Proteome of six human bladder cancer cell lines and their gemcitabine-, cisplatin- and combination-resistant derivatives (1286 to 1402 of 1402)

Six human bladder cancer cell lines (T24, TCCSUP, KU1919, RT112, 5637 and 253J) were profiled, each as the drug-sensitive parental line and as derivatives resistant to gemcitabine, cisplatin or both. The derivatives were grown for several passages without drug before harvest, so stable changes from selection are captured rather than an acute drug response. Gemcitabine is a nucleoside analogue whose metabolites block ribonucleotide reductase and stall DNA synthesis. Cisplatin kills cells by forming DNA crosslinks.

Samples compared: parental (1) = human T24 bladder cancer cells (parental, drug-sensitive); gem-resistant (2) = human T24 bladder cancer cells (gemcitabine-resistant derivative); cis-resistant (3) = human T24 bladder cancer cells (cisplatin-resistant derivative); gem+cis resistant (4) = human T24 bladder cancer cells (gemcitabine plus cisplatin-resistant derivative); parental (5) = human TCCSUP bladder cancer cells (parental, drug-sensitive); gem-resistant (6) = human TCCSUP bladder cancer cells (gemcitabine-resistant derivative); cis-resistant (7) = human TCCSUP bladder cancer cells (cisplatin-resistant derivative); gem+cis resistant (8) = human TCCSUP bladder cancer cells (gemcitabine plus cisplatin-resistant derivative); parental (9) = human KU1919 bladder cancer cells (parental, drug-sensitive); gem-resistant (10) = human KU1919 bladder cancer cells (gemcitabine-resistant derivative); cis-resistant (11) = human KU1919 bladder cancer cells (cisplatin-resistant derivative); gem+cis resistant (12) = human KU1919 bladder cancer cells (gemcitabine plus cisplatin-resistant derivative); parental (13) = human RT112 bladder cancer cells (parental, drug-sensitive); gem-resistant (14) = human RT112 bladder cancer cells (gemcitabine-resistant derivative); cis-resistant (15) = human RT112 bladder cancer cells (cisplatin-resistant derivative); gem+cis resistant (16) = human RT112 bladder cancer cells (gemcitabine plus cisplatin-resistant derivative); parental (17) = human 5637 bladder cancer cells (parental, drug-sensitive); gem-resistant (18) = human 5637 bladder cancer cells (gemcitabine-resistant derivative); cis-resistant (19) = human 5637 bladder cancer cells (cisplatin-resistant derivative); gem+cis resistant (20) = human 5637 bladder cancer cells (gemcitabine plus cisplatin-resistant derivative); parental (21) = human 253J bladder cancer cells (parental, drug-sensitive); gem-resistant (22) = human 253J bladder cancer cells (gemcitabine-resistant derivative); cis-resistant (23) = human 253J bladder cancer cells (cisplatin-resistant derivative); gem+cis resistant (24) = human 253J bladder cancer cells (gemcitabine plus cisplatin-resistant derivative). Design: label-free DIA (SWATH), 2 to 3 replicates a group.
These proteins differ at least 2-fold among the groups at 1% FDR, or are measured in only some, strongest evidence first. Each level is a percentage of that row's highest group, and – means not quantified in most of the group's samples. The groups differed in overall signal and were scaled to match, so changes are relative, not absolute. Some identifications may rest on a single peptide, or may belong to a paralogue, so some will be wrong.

gene name,protein,parental (1),gem-resistant (2),cis-resistant (3),gem+cis resistant (4),parental (5),gem-resistant (6),cis-resistant (7),gem+cis resistant (8),parental (9),gem-resistant (10),cis-resistant (11),gem+cis resistant (12),parental (13),gem-resistant (14),cis-resistant (15),gem+cis resistant (16),parental (17),gem-resistant (18),cis-resistant (19),gem+cis resistant (20),parental (21),gem-resistant (22),cis-resistant (23),gem+cis resistant (24)
CAP1,Adenylyl cyclase-associated protein 1,80,84,89,63,59,93,79,69,76,93,87,89,58,78,44,54,26,24,35,33,62,88,100,80
PRPF38A,Pre-mRNA-splicing factor 38A,64,62,52,61,100,34,36,33,93,62,77,60,69,68,64,63,89,76,77,88,51,48,53,51
DFFA,DNA fragmentation factor subunit alpha,75,53,55,68,95,62,57,90,51,29,71,90,66,46,61,52,87,77,100,53,43,33,31,43
C11orf98,Uncharacterized protein C11orf98,95,67,83,73,31,29,43,32,48,34,32,31,77,100,82,90,47,57,50,71,49,53,44,58
GATAD2B,Transcriptional repressor p66-beta,68,56,75,59,38,96,96,100,76,58,48,67,56,87,48,50,47,45,50,53,24,34,43,60
USO1,General vesicular transport factor p115,100,78,60,87,64,64,77,39,57,71,81,64,71,38,39,27,29,30,29,38,74,64,41,51
TGFBI,Transforming growth factor-beta-induced protein ig-h3,–,–,–,43,–,–,–,–,–,–,–,74,53,47,39,60,78,49,38,26,71,91,100,97
RTCB,RNA-splicing ligase RtcB homolog,100,52,55,62,28,65,46,38,44,45,50,56,53,55,46,52,59,72,63,44,43,49,47,32
GFPT1,Glutamine--fructose-6-phosphate aminotransferase [isomerizing] 1,100,46,56,59,46,57,46,36,49,64,65,64,70,41,47,35,81,67,77,71,86,70,44,60
EEF1B2,Elongation factor 1-beta,51,47,78,68,90,87,66,91,60,59,84,66,45,37,35,56,100,60,100,80,39,38,41,33
POLR2K,"DNA-directed RNA polymerases I, II, and III subunit RPABC4",50,43,53,49,85,83,69,100,36,37,35,35,54,70,58,58,–,–,–,–,–,56,48,34
CYBB,NADPH oxidase 2,100,–,–,–,–,–,–,–,–,–,–,–,–,–,–,–,–,26,–,26,80,32,26,36
OLA1,Obg-like ATPase 1,55,100,95,86,56,63,57,53,43,39,40,45,91,88,100,91,67,86,52,36,51,66,48,62
NUP107,Nuclear pore complex protein Nup107,32,41,33,38,72,57,32,60,42,77,49,45,74,100,77,80,26,63,46,40,37,30,37,36
NIT2,Omega-amidase NIT2,70,51,41,44,24,83,53,71,39,49,65,51,75,72,53,42,59,51,83,68,85,93,76,100
PGP,Glycerol-3-phosphate phosphatase,79,42,60,39,30,47,28,29,40,45,44,53,63,49,57,52,55,73,66,75,81,94,97,100
MCM4,DNA replication licensing factor MCM4,65,71,100,87,55,58,67,74,54,76,75,87,37,53,74,75,67,73,64,48,49,50,43,67
GSK3A,Glycogen synthase kinase-3 alpha,38,43,41,44,70,59,40,38,45,24,24,48,53,37,32,31,44,100,61,46,46,40,37,54
RPLP0,Large ribosomal subunit protein uL10,71,80,100,78,79,68,77,82,42,47,39,51,80,80,78,90,78,29,59,51,68,57,63,66
GRB2,Growth factor receptor-bound protein 2,65,61,100,60,64,54,52,38,72,51,66,50,41,54,74,61,85,38,35,33,31,40,52,37
PSMD1,26S proteasome non-ATPase regulatory subunit 1,44,48,57,44,76,70,55,62,47,44,57,50,68,61,63,62,77,88,94,100,61,53,77,63
VAMP8,Vesicle-associated membrane protein 8,–,–,–,–,–,–,–,–,74,92,75,48,53,75,86,100,58,46,62,57,–,–,–,–
VPS45,Vacuolar protein sorting-associated protein 45,96,100,66,79,25,35,26,35,81,79,82,76,46,39,39,41,37,53,46,28,73,–,–,40
HYOU1,Hypoxia up-regulated protein 1,75,61,47,56,56,75,54,49,44,46,53,48,100,70,50,42,93,60,65,62,45,71,37,48
HNRNPF,Heterogeneous nuclear ribonucleoprotein F,41,38,44,44,100,57,80,65,82,98,87,77,70,56,49,52,96,64,61,66,61,84,86,72
GMPPA,Mannose-1-phosphate guanylyltransferase regulatory subunit alpha,54,51,62,73,56,89,51,44,62,54,88,55,55,34,30,42,40,74,58,47,100,45,66,54
PDIA3,Protein disulfide-isomerase A3,85,57,53,58,60,86,70,54,88,96,50,79,64,60,41,38,100,63,53,53,37,64,61,42
PXN,Paxillin,50,39,32,36,32,82,78,31,55,78,55,67,40,42,32,37,45,33,43,34,–,72,100,–
GPS1,COP9 signalosome complex subunit 1,100,98,89,91,71,58,65,45,45,42,60,51,45,32,46,31,70,58,68,86,35,31,40,43
NSFL1C,NSFL1 cofactor p47,68,56,50,54,35,100,82,51,31,46,41,47,86,67,49,57,57,38,66,36,61,54,60,66
RPS14,Small ribosomal subunit protein uS11,76,75,72,58,93,77,69,84,100,81,86,82,95,69,75,69,73,66,56,49,42,45,48,42
EIF2AK2,"Interferon-induced, double-stranded RNA-activated protein kinase",76,90,88,83,71,48,52,56,39,42,53,37,90,66,84,88,50,72,100,65,63,65,68,86
FUS,RNA-binding protein FUS,73,51,73,53,67,83,64,76,33,32,30,33,54,54,56,61,100,59,70,55,67,93,97,89
ATP6V1A,V-type proton ATPase catalytic subunit A,39,40,50,33,84,92,90,78,60,53,89,84,38,46,58,44,91,69,100,82,73,54,63,69
MPDZ,Multiple PDZ domain protein,42,36,–,–,–,–,88,100,–,–,59,–,–,–,–,–,–,–,–,–,32,28,49,35
HNRNPDL,Heterogeneous nuclear ribonucleoprotein D-like,32,35,48,43,73,58,58,55,53,50,47,51,51,42,52,46,100,68,53,36,46,57,69,60
U2AF2,Splicing factor U2AF 65 kDa subunit,50,57,59,56,49,40,50,55,57,60,51,63,37,48,46,43,84,100,81,82,38,44,50,53
PRKCD,Protein kinase C delta type,–,50,50,–,33,37,49,40,60,41,88,32,30,–,37,36,–,72,89,100,–,–,–,–
ILF3,Interleukin enhancer-binding factor 3,54,79,47,60,47,48,40,46,65,65,72,73,42,46,61,53,88,82,82,60,100,72,80,90
FAM98A,Protein FAM98A,90,82,84,88,27,46,44,33,60,44,95,56,47,34,47,55,34,58,69,44,100,62,61,62
EVPL,Envoplakin,–,–,–,–,–,–,–,–,–,–,–,–,88,47,82,100,48,30,51,31,–,–,–,–
POLR1G,DNA-directed RNA polymerase I subunit RPA34,99,94,84,73,50,65,40,39,93,71,85,58,46,37,50,33,74,51,56,46,58,65,100,86
PPP1R8,Nuclear inhibitor of protein phosphatase 1,40,34,34,29,98,54,44,40,56,78,67,54,100,78,56,47,57,74,62,54,30,31,42,48
SYNCRIP,Heterogeneous nuclear ribonucleoprotein Q,28,51,39,59,36,35,44,48,70,39,75,58,54,67,100,71,73,32,53,61,31,37,42,38
TSG101,Tumor susceptibility gene 101 protein,–,37,35,52,44,59,87,47,62,74,91,85,69,83,43,65,84,100,59,81,59,68,37,61
RBM27,RNA-binding protein 27,40,32,43,40,–,49,42,47,80,100,77,78,58,–,89,–,–,–,–,–,–,–,–,–
RABEP2,Rab GTPase-binding effector protein 2,100,51,73,70,61,47,37,47,40,52,28,39,80,66,45,64,43,35,34,–,–,37,–,44
SORBS2,Sorbin and SH3 domain-containing protein 2,–,–,–,–,–,–,–,–,–,–,–,100,–,–,–,–,–,74,29,–,–,–,–,–
TXNDC5,Thioredoxin domain-containing protein 5,69,49,52,73,67,86,84,100,71,30,32,47,44,41,50,34,32,28,47,31,31,36,44,34
PACSIN2,Protein kinase C and casein kinase substrate in neurons protein 2,55,49,78,60,95,95,95,65,57,35,84,50,66,61,56,63,100,52,52,49,59,94,37,39
SF3B2,Splicing factor 3B subunit 2,71,45,72,53,52,57,46,65,100,93,90,85,77,75,74,62,57,32,55,55,38,46,53,43
SNX1,Sorting nexin-1,51,42,43,51,76,51,84,73,73,100,60,73,49,44,36,41,55,58,35,78,66,62,61,59
DNM1L,Dynamin-1-like protein,61,92,79,72,78,36,59,65,85,67,49,71,86,100,80,79,69,60,61,63,38,36,29,50
DDX54,ATP-dependent RNA helicase DDX54,45,47,100,56,31,47,31,52,53,–,39,57,67,55,34,38,–,–,–,–,40,58,50,–
CSTF2,Cleavage stimulation factor subunit 2,85,60,100,75,73,63,86,80,72,65,32,56,41,52,47,49,45,43,50,53,58,66,80,71
UMPS,Uridine 5'-monophosphate synthase,100,65,65,39,52,28,48,81,69,37,86,48,52,44,65,48,63,57,64,66,44,39,38,36
DDX5,Probable ATP-dependent RNA helicase DDX5,54,45,46,41,45,40,48,57,43,39,34,33,42,64,65,55,100,57,56,59,52,55,67,55
IQGAP1,Ras GTPase-activating-like protein IQGAP1,86,39,63,41,52,45,47,33,57,100,65,74,50,61,66,51,53,57,51,42,81,55,71,56
PRKAR2B,cAMP-dependent protein kinase type II-beta regulatory subunit,–,–,–,–,–,–,–,–,–,–,–,48,36,–,35,–,100,–,51,–,–,83,–,60
RRM2,Ribonucleoside-diphosphate reductase subunit M2,82,100,50,83,45,40,48,59,50,54,55,57,47,75,61,48,60,87,46,36,56,61,74,66
RAD50,DNA repair protein RAD50,81,58,68,82,35,45,37,47,83,62,58,50,66,82,60,59,95,65,100,68,30,78,51,73
RASA1,Ras GTPase-activating protein 1,58,32,–,52,–,–,–,–,41,69,48,34,100,83,49,52,–,53,–,66,85,–,78,–
XRCC6,X-ray repair cross-complementing protein 6,85,100,84,84,80,68,83,85,64,50,98,62,74,74,84,78,90,66,69,87,63,49,56,53
CUL4A,Cullin-4A,59,31,52,78,70,54,–,37,72,100,88,41,95,72,93,89,56,64,60,71,94,–,–,–
EIF3D,Eukaryotic translation initiation factor 3 subunit D,53,39,44,41,95,62,75,71,83,65,85,70,80,100,74,76,61,30,62,69,56,59,56,60
GPI,Glucose-6-phosphate isomerase,72,87,73,79,75,56,37,55,69,59,46,83,99,95,91,100,49,69,84,76,71,85,73,84
SON,Protein SON,36,38,65,31,62,42,47,58,55,43,53,51,76,56,79,77,100,58,80,67,43,42,53,54
PQBP1,Polyglutamine-binding protein 1,44,86,100,86,50,39,67,73,53,45,50,51,58,95,75,80,60,65,51,36,32,47,76,71
SRSF1,Serine/arginine-rich splicing factor 1,100,66,88,68,57,50,33,41,73,72,56,71,55,54,81,60,69,65,62,63,48,58,90,68
RPS3,Small ribosomal subunit protein uS3,58,68,74,68,70,51,58,68,98,78,85,72,69,98,87,100,43,34,36,41,56,41,47,57
POSTN,Periostin,–,–,–,–,100,–,–,31,–,–,–,–,–,–,–,–,–,–,–,–,–,–,–,–
PRPF8,Pre-mRNA-processing-splicing factor 8,80,89,80,95,83,71,54,72,83,90,66,60,62,62,71,71,43,41,47,62,94,77,100,94
AIMP2,Aminoacyl tRNA synthase complex-interacting multifunctional protein 2,76,39,72,46,68,75,72,77,40,35,40,39,73,90,74,100,88,68,82,62,71,77,64,87
FKBP3,Peptidyl-prolyl cis-trans isomerase FKBP3,89,69,56,79,46,100,65,64,41,57,49,45,51,66,67,49,89,74,71,57,39,46,46,40
PSMD13,26S proteasome non-ATPase regulatory subunit 13,53,86,69,75,51,35,33,40,42,47,57,45,41,56,47,52,58,54,46,57,82,75,84,100
CCT3,T-complex protein 1 subunit gamma,63,48,51,55,58,51,56,69,88,64,82,80,57,61,70,77,100,91,90,92,65,72,75,71
SHROOM1,Protein Shroom1,–,–,–,–,56,40,–,43,74,71,60,40,100,86,98,–,–,–,–,–,–,–,–,–
MAT2A,S-adenosylmethionine synthase isoform type-2,61,42,53,51,54,42,52,46,56,52,52,57,41,44,40,44,100,61,62,47,75,83,73,70
RPL31,Large ribosomal subunit protein eL31,87,100,95,72,70,53,68,81,74,61,69,49,56,62,69,47,48,44,41,37,90,68,90,62
CGN,Cingulin,–,–,100,–,60,–,–,–,35,42,39,77,33,–,38,–,–,–,33,–,–,–,–,–
EIF4A3,Eukaryotic initiation factor 4A-III,57,62,86,72,58,43,44,48,41,47,38,45,68,70,82,77,100,60,60,84,50,54,62,67
RARS1,"Arginine--tRNA ligase, cytoplasmic",93,75,74,80,55,52,50,75,53,59,60,60,84,84,67,67,48,79,55,61,95,65,100,100
CDC73,Parafibromin,82,37,53,54,85,56,63,93,56,56,73,76,70,87,80,86,100,84,71,71,60,56,58,59
SRP9,Signal recognition particle 9 kDa protein,36,49,53,61,72,100,88,92,78,73,74,62,73,66,65,62,92,47,44,68,48,77,81,57
NAA50,N-alpha-acetyltransferase 50,58,73,100,62,76,54,57,65,98,79,80,79,74,90,95,70,82,63,77,84,45,51,67,53
AP1S2,AP-1 complex subunit sigma-2,62,95,34,73,39,37,100,82,–,–,43,–,58,87,–,–,–,–,–,–,–,–,–,–
LASP1,LIM and SH3 domain protein 1,60,54,53,54,61,81,77,66,42,53,48,48,83,68,43,49,68,65,58,34,92,97,100,99
DYNC1H1,Cytoplasmic dynein 1 heavy chain 1,83,89,76,100,62,96,75,59,50,58,49,61,51,53,60,47,53,56,62,81,66,50,62,61
LGMN,Legumain,–,–,–,–,50,100,97,–,–,–,–,–,37,39,63,–,–,–,–,–,–,–,–,–
DCTN4,Dynactin subunit 4,61,67,55,66,49,74,100,36,39,39,63,49,54,45,60,50,58,86,46,40,62,65,42,68
CCT8,T-complex protein 1 subunit theta,55,68,78,54,80,59,81,90,94,68,79,84,91,81,100,97,53,47,44,42,56,63,55,52
CDK1,Cyclin-dependent kinase 1,78,79,57,73,100,39,99,56,55,66,57,77,89,84,63,67,57,48,51,62,68,62,85,87
PNN,Pinin,100,71,95,74,54,36,59,62,66,48,49,52,64,52,64,53,59,46,69,53,45,66,61,57
EMC2,ER membrane protein complex subunit 2,81,65,70,92,39,51,83,51,81,84,47,72,69,94,85,65,68,63,100,58,48,36,54,42
EEF2,Elongation factor 2,69,74,100,77,68,45,50,77,62,72,66,61,57,54,58,63,55,54,57,39,90,76,94,79
CAPZA1,F-actin-capping protein subunit alpha-1,56,61,50,52,98,88,76,91,79,94,63,84,59,70,53,57,53,53,49,48,75,86,100,98
ACTR2,Actin-related protein 2,59,53,50,60,72,96,77,63,67,89,79,100,92,71,66,70,37,50,42,75,73,69,91,64
P2RX1,P2X purinoceptor 1,–,–,–,–,90,–,–,90,90,55,81,100,48,–,74,70,60,69,37,–,–,–,–,–
VCL,Vinculin,72,55,60,40,59,65,89,63,51,71,58,100,69,65,40,48,53,49,51,56,57,81,72,59
DSG3,Desmoglein-3,–,–,–,–,–,–,–,–,–,–,–,–,–,–,–,–,–,–,–,–,50,88,50,100
COPB1,Coatomer subunit beta,98,92,74,87,92,100,61,67,50,61,78,54,85,71,50,54,56,53,65,66,76,91,44,52
FGD3,"FYVE, RhoGEF and PH domain-containing protein 3",–,69,–,–,–,–,–,–,100,77,76,91,–,–,–,–,–,42,39,–,–,–,–,–
CPT2,"Carnitine O-palmitoyltransferase 2, mitochondrial",–,–,–,–,61,40,–,100,–,–,–,–,–,–,–,–,–,–,–,–,–,–,–,–
CRK,Adapter molecule crk,82,71,87,96,75,88,74,80,73,60,59,41,44,48,68,46,85,100,65,64,57,69,61,73
DDX1,ATP-dependent RNA helicase DDX1,100,59,65,68,53,77,58,71,83,86,90,76,71,65,58,69,75,76,63,44,43,54,63,52
GTF2F1,General transcription factor IIF subunit 1,90,57,44,81,95,76,73,89,56,49,52,43,63,100,89,62,99,81,98,74,56,58,63,74
DDX17,Probable ATP-dependent RNA helicase DDX17,85,74,100,82,60,67,58,60,64,91,62,88,49,54,57,47,85,69,51,44,62,100,77,68
ALDH9A1,4-trimethylaminobutyraldehyde dehydrogenase,51,62,68,77,76,79,84,82,47,74,65,68,83,100,88,90,55,74,59,51,53,74,57,65
MARS1,"Methionine--tRNA ligase, cytoplasmic",61,67,47,54,92,89,58,91,86,71,69,65,76,46,56,61,69,93,71,81,70,60,81,100
PSMC6,26S proteasome regulatory subunit 10B,81,66,85,77,90,88,71,82,61,68,77,78,100,100,89,93,50,64,67,53,47,45,61,56
HNRNPUL1,Heterogeneous nuclear ribonucleoprotein U-like protein 1,79,81,83,85,67,83,50,62,95,100,45,91,77,94,69,60,72,75,80,54,66,81,74,69
COL3A1,Collagen alpha-1(III) chain,–,–,–,–,60,46,–,–,–,–,–,–,–,–,–,100,–,–,–,–,–,–,–,–
EIF5B,Eukaryotic translation initiation factor 5B,56,82,81,100,76,62,60,77,87,81,84,99,88,63,87,79,45,69,79,86,68,53,68,80
UPF1,Regulator of nonsense transcripts 1,93,100,96,66,68,48,49,53,59,68,75,64,65,54,55,58,71,78,69,58,60,55,51,66
COL1A1,Collagen alpha-1(I) chain,–,–,–,–,–,48,–,–,–,–,–,–,–,–,–,–,–,–,100,–,–,71,–,–
MAST4,Microtubule-associated serine/threonine-protein kinase 4,–,–,–,–,–,–,–,–,–,–,–,–,–,–,–,–,–,–,–,100,48,61,61,69
EIF3J,Eukaryotic translation initiation factor 3 subunit J,92,63,73,64,86,56,53,59,96,100,86,69,83,81,82,79,79,52,61,77,49,47,59,58